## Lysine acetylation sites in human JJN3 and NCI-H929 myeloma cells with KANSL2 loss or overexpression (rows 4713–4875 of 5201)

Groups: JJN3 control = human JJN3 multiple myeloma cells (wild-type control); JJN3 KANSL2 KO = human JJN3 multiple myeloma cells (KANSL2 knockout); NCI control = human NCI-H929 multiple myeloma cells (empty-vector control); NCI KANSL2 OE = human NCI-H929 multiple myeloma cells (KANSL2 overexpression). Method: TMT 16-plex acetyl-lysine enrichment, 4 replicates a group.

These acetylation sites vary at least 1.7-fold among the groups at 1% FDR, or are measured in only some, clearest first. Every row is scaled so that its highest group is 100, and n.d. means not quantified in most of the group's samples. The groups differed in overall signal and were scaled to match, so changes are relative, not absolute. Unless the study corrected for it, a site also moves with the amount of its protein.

symbol,residue,accession,name,JJN3 control,JJN3 KANSL2 KO,NCI control,NCI KANSL2 OE
AKAP1,K189,Q92667,"A-kinase anchor protein 1, mitochondrial",77,100,45,53
NIPSNAP1,K51,Q9BPW8,Protein NipSnap homolog 1,77,50,100,79
TCOF1,K393,Q13428,Treacle protein,88,100,60,57
C16orf58,K402,H3BR29,RUS1 family protein C16orf58,100,92,62,55
PPHLN1,K180,Q8NEY8,Periphilin-1,74,100,53,63
NIPSNAP3A,K45,Q9UFN0,Protein NipSnap homolog 3A,100,83,59,50
ATAD3A,K214,Q9NVI7,ATPase family AAA domain-containing protein 3A,51,56,88,100
HTATSF1,K245,O43719,17S U2 SnRNP complex component HTATSF1,78,53,100,99
THOC2,K960,Q8NI27,THO complex subunit 2,58,53,93,100
FIP1L1,K135,Q6UN15,Pre-mRNA 3'-end-processing factor FIP1,81,100,56,65
NOL7,K151,Q9UMY1,U3 small nucleolar RNA-associated protein NOL7,49,68,98,100
CCDC88C,K557,Q9P219,Protein Daple,90,51,100,78
COPB1,K771,P53618,Coatomer subunit beta,58,52,99,100
CDK13,K632,Q14004,Cyclin-dependent kinase 13,90,100,55,69
MRPL38,K81,Q96DV4,Large ribosomal subunit protein mL38,69,54,100,99
CDK12,K1064,Q9NYV4,Cyclin-dependent kinase 12,100,66,51,58
VDAC2,K74,P45880,Non-selective voltage-gated ion channel VDAC2,57,47,100,66
ZC3H11A,K553,O75152,Zinc finger CCCH domain-containing protein 11A,91,100,63,54
UBE2J1,K177,Q9Y385,Ubiquitin-conjugating enzyme E2 J1,56,46,100,91
CYB5R3,K42,P00387,NADH-cytochrome b5 reductase 3,64,57,86,100
ISG15,K35,P05161,Ubiquitin-like protein ISG15,59,50,100,73
EIF3A,K23,Q14152,Eukaryotic translation initiation factor 3 subunit A,56,58,98,100
ARID1B,K731,Q8NFD5,AT-rich interactive domain-containing protein 1B,55,78,86,100
AP1G1,K214,O43747,AP-1 complex subunit gamma-1,91,100,61,56
CNBP,K103,P62633,CCHC-type zinc finger nucleic acid binding protein,83,100,57,51
PUM3,K106,Q15397,Pumilio homolog 3,45,76,86,100
MRPL9,K115,Q9BYD2,Large ribosomal subunit protein bL9m,66,53,90,100
HMGB1,K43,P09429,High mobility group protein B1,52,51,100,82
ARID1A,K1662,O14497,AT-rich interactive domain-containing protein 1A,57,100,77,82
IDH3A,K200,P50213,"Isocitrate dehydrogenase [NAD] subunit alpha, mitochondrial",61,49,100,89
DPP3,K629,Q9NY33,Dipeptidyl peptidase 3,50,64,100,90
ENO1,K221,P06733,Alpha-enolase,53,62,100,73
DRAP1,K127,Q14919,Dr1-associated corepressor,73,100,50,59
MANF,K133,P55145,Mesencephalic astrocyte-derived neurotrophic factor,51,61,100,86
FLNA,K2000,P21333,Filamin-A,51,41,95,100
PSAP,K414,P07602,Prosaposin,59,56,88,100
SMC2,K348,O95347,Structural maintenance of chromosomes protein 2,63,54,77,100
GMIP,K289,Q9P107,GEM-interacting protein,99,100,60,57
PYCR2,K307,Q96C36,Pyrroline-5-carboxylate reductase 2,100,86,57,56
RRBP1,K1350,Q9P2E9,Ribosome-binding protein 1,89,100,68,50
SAFB2/SAFB,K355,Q14151,Scaffold attachment factor B2,100,99,68,57
IDH3A,K90,P50213,"Isocitrate dehydrogenase [NAD] subunit alpha, mitochondrial",61,54,100,89
SDHB,K261,P21912,"Succinate dehydrogenase [ubiquinone] iron-sulfur subunit, mitochondrial",75,57,95,100
MYBBP1A,K1317,Q9BQG0,Myb-binding protein 1A,71,100,56,66
WDHD1,K1081,O75717,WD repeat and HMG-box DNA-binding protein 1,100,93,56,67
HNRNPU,K688,Q00839,Heterogeneous nuclear ribonucleoprotein U,100,93,92,46
NUP214,K1073,P35658,Nuclear pore complex protein Nup214,100,81,49,46
SQOR,K135,Q9Y6N5,"Sulfide:quinone oxidoreductase, mitochondrial",100,91,63,52
BRPF3,K671,Q9ULD4,Bromodomain and PHD finger-containing protein 3,58,61,83,100
PRPS1,K176,P60891,Ribose-phosphate pyrophosphokinase 1,45,46,100,93
ZNF592,K294,Q92610,Zinc finger protein 592,82,100,52,60
RAI1,K1083,Q7Z5J4,Retinoic acid-induced protein 1,100,89,54,50
RPN1,K587,P04843,Dolichyl-diphosphooligosaccharide--protein glycosyltransferase subunit 1,54,59,100,90
TIMM44,K154,O43615,Mitochondrial import inner membrane translocase subunit TIM44,63,52,100,88
COPZ1,K39,P61923,Coatomer subunit zeta-1,56,56,79,100
HNRNPU,K213,Q00839,Heterogeneous nuclear ribonucleoprotein U,55,100,61,54
TXLNG,K494,Q9NUQ3,Gamma-taxilin,83,100,57,74
CDC5L,K200,Q99459,Cell division cycle 5-like protein,65,51,87,100
JUNB,K284,P17275,Transcription factor JunB,58,100,53,64
HNRNPU,K516,Q00839,Heterogeneous nuclear ribonucleoprotein U,76,54,100,91
SF1,K165,Q15637,Splicing factor 1,52,64,100,89
LRIF1,K117,Q5T3J3,Ligand-dependent nuclear receptor-interacting factor 1,100,79,50,58
KAT6A,K94,Q92794,Histone acetyltransferase KAT6A,90,100,57,71
ACADSB,K88,P45954,"Short/branched chain specific acyl-CoA dehydrogenase, mitochondrial",51,55,100,85
ZC3H4,K1203,Q9UPT8,Zinc finger CCCH domain-containing protein 4,100,97,57,58
CAND1,K40,Q86VP6,Cullin-associated NEDD8-dissociated protein 1,54,56,100,91
OXR1,K478,Q8N573,Oxidation resistance protein 1,46,65,100,82
TRADD,K163,Q15628,Tumor necrosis factor receptor type 1-associated DEATH domain protein,100,48,98,89
NCL,K9,P19338,Nucleolin,64,100,62,54
CFL1,K44,P23528,Cofilin-1,84,100,50,45
CTTN,K390,Q14247,Src substrate cortactin,49,42,98,100
RNF113A,K69,O15541,E3 ubiquitin-protein ligase RNF113A,74,56,97,100
ATG13,K66,O75143,Autophagy-related protein 13,100,83,57,61
GANAB,K491,Q14697,Neutral alpha-glucosidase AB,59,54,100,90
MYH9,K299,P35579,Myosin-9,86,100,56,60
PEX19,K52,P40855,Peroxisomal biogenesis factor 19,100,83,49,56
MTHFD1L,K92,Q6UB35,"Monofunctional C1-tetrahydrofolate synthase, mitochondrial",54,61,81,100
RRP1B,K369,Q14684,Ribosomal RNA processing protein 1 homolog B,99,100,57,65
SETD2,K730,Q9BYW2,Histone-lysine N-methyltransferase SETD2,100,88,57,64
RPL37,K42,P61927,Large ribosomal subunit protein eL37,53,67,95,100
EPRS1,K1503,P07814,Bifunctional glutamate/proline--tRNA ligase,52,68,100,99
RPS27A/UBA52,K6,P62979,Ubiquitin-ribosomal protein eS31 fusion protein,56,59,100,86
CORO1A,K393,P31146,Coronin-1A,100,89,64,54
SDHA,K480,P31040,"Succinate dehydrogenase [ubiquinone] flavoprotein subunit, mitochondrial",61,54,100,72
CANX,K227,P27824,Calnexin,63,56,100,98
AUTS2,K934,Q8WXX7,Autism susceptibility gene 2 protein,58,100,52,57
MATR3,K711,P43243,Matrin-3,99,100,70,57
HSP90B1,K623,P14625,Endoplasmin,59,56,100,81
APIP,K21,Q96GX9,Methylthioribulose-1-phosphate dehydratase,93,100,77,52
RTFDC1,K240,A0A0A0MQR2,Protein RTF2 homolog,100,83,52,49
INO80D,K173,Q53TQ3,INO80 complex subunit D,100,84,64,54
FLNA,K1019,P21333,Filamin-A,80,100,51,50
TSG101,K269,Q99816,Tumor susceptibility gene 101 protein,59,49,100,88
VAPB,K43,O95292,Vesicle-associated membrane protein-associated protein B/C,54,73,100,82
PRDX6,K144,P30041,Peroxiredoxin-6,49,53,94,100
CLTB,K204,P09497,Clathrin light chain B,51,49,100,77
CCDC93,K329,Q567U6,Coiled-coil domain-containing protein 93,100,94,54,57
GATAD2B,K155,Q8WXI9,Transcriptional repressor p66-beta,82,100,57,63
PPP2R5D,K20,Q14738,Serine/threonine-protein phosphatase 2A 56 kDa regulatory subunit delta isoform,94,100,62,52
HNRNPM,K88,P52272,Heterogeneous nuclear ribonucleoprotein M,73,56,100,99
PDP1,K206,Q9P0J1,"[Pyruvate dehydrogenase [acetyl-transferring]]-phosphatase 1, mitochondrial",100,57,71,77
H1-2,K168,P16403,Histone H1.2,100,77,62,55
CAP1,K287,Q01518,Adenylyl cyclase-associated protein 1,53,49,100,79
CDV3,K91,Q9UKY7,Protein CDV3 homolog,52,55,100,94
NOLC1,K396,Q14978,Nucleolar and coiled-body phosphoprotein 1,63,100,52,65
SMARCA4,K455,P51532,SWI/SNF-related matrix-associated actin-dependent regulator of chromatin subfamily A member 4,64,100,55,55
SAFB2,K380,Q14151,Scaffold attachment factor B2,100,97,55,56
PTTG1,K91,O95997,Securin-2,100,52,71,82
HSP90AB1,K438,P08238,Heat shock protein HSP 90-beta,63,50,100,96
METTL2A,K66,Q96IZ6,tRNA N(3)-cytidine methyltransferase METTL2A,97,100,54,63
C19orf53,K7,Q9UNZ5,Leydig cell tumor 10 kDa protein homolog,100,70,43,49
TPT1,K171,P13693,Translationally-controlled tumor protein,84,100,55,62
KMT2C,K1271,Q8NEZ4,Histone-lysine N-methyltransferase 2C,70,100,57,59
TPP2,K883,P29144,Tripeptidyl-peptidase 2,57,69,81,100
MTA2,K508,O94776,Metastasis-associated protein MTA2,66,51,100,90
ZNF512,K18,Q96ME7,Zinc finger protein 512,100,91,65,58
EIF2D,K333,P41214,Eukaryotic translation initiation factor 2D,100,82,57,69
RPL29,K38,P47914,60S ribosomal protein L29,62,57,98,100
POLRMT,K402,O00411,"DNA-directed RNA polymerase, mitochondrial",75,100,67,53
ATAD3A,K491,Q9NVI7,ATPase family AAA domain-containing protein 3A,86,100,60,57
SPEN,K2958,Q96T58,Msx2-interacting protein,90,100,61,58
EBNA1BP2,K204,Q99848,Probable rRNA-processing protein EBP2,47,58,69,100
SMARCC1,K792,Q92922,SWI/SNF complex subunit SMARCC1,80,100,51,62
SRA1,K71,Q9HD15,Steroid receptor RNA activator 1,100,95,45,50
HPRT1,K156,P00492,Hypoxanthine-guanine phosphoribosyltransferase,100,88,53,51
HSPA5,K113,P11021,Endoplasmic reticulum chaperone BiP,56,56,100,85
TMX1,K279,Q9H3N1,Thioredoxin-related transmembrane protein 1,100,88,54,56
KMT2D,K2644,O14686,Histone-lysine N-methyltransferase 2D,75,100,56,59
HSPE1,K86,P61604,"10 kDa heat shock protein, mitochondrial",57,68,100,76
ESF1,K683,Q9H501,ESF1 homolog,80,100,56,60
PARP1,K249,P09874,Poly [ADP-ribose] polymerase 1,60,48,100,86
GTF2F1,K444,P35269,General transcription factor IIF subunit 1,100,99,48,75
PHF20,K491,Q9BVI0,PHD finger protein 20,98,48,86,100
HINT1,K7,P49773,Adenosine 5'-monophosphoramidase HINT1,100,91,84,52
SEPT11,K190,D6RGI3,Septin-11,74,100,73,53
KAT6B,K270,Q8WYB5,Histone acetyltransferase KAT6B,65,50,100,94
RGN,K244,Q15493,Regucalcin,100,48,56,61
S100A10,K37,P60903,Protein S100-A10,71,56,100,73
CORO1A,K214,P31146,Coronin-1A,65,53,91,100
CSK,K67,P41240,Tyrosine-protein kinase CSK,100,92,59,56
KPNB1,K211,Q14974,Importin subunit beta-1,50,69,100,99
ACADVL,K239,P49748,"Very long-chain specific acyl-CoA dehydrogenase, mitochondrial",57,63,89,100
PPA2,K105,Q9H2U2,"Inorganic pyrophosphatase 2, mitochondrial",67,58,100,80
HEBP2,K76,Q9Y5Z4,Heme-binding protein 2,52,62,93,100
NIPBL,K916,Q6KC79,Nipped-B-like protein,73,100,51,51
CS,K464,O75390,"Citrate synthase, mitochondrial",57,58,85,100
RANBP2,K1530,P49792,E3 SUMO-protein ligase RanBP2,77,51,100,90
RPL36AL,K89,Q969Q0,Ribosomal protein eL42-like,52,73,90,100
ATP5J2-PTCD1,K8,G3V325,"ATP synthase subunit f, mitochondrial",61,48,100,75
HNRNPD,K218,Q14103,Heterogeneous nuclear ribonucleoprotein D0,100,95,97,53
EEF1E1,K18,O43324,Eukaryotic translation elongation factor 1 epsilon-1,66,54,87,100
PSMC4,K401,P43686,26S proteasome regulatory subunit 6B,56,70,80,100
RBM27,K734,Q9P2N5,RNA-binding protein 27,91,100,57,62
PRP4K,K625,Q13523,Serine/threonine-protein kinase PRP4 homolog,75,100,50,50
RAD50,K871,Q92878,DNA repair protein RAD50,62,54,100,98
NPAT,K1057,Q14207,Protein NPAT,100,89,57,59
ATAD2,K55,Q6PL18,ATPase family AAA domain-containing protein 2,100,88,54,64
KYAT3,K87,Q6YP21,Kynurenine--oxoglutarate transaminase 3,100,92,67,56
ECHS1,K115,P30084,"Enoyl-CoA hydratase, mitochondrial",70,56,100,86
PDCD5,K33,O14737,Programmed cell death protein 5,67,43,100,97
COIL,K293,P38432,Coilin,100,85,70,57
DHX9,K16,Q08211,ATP-dependent RNA helicase A,67,55,93,100
CIP2A,K40,Q8TCG1,Protein CIP2A,99,100,52,52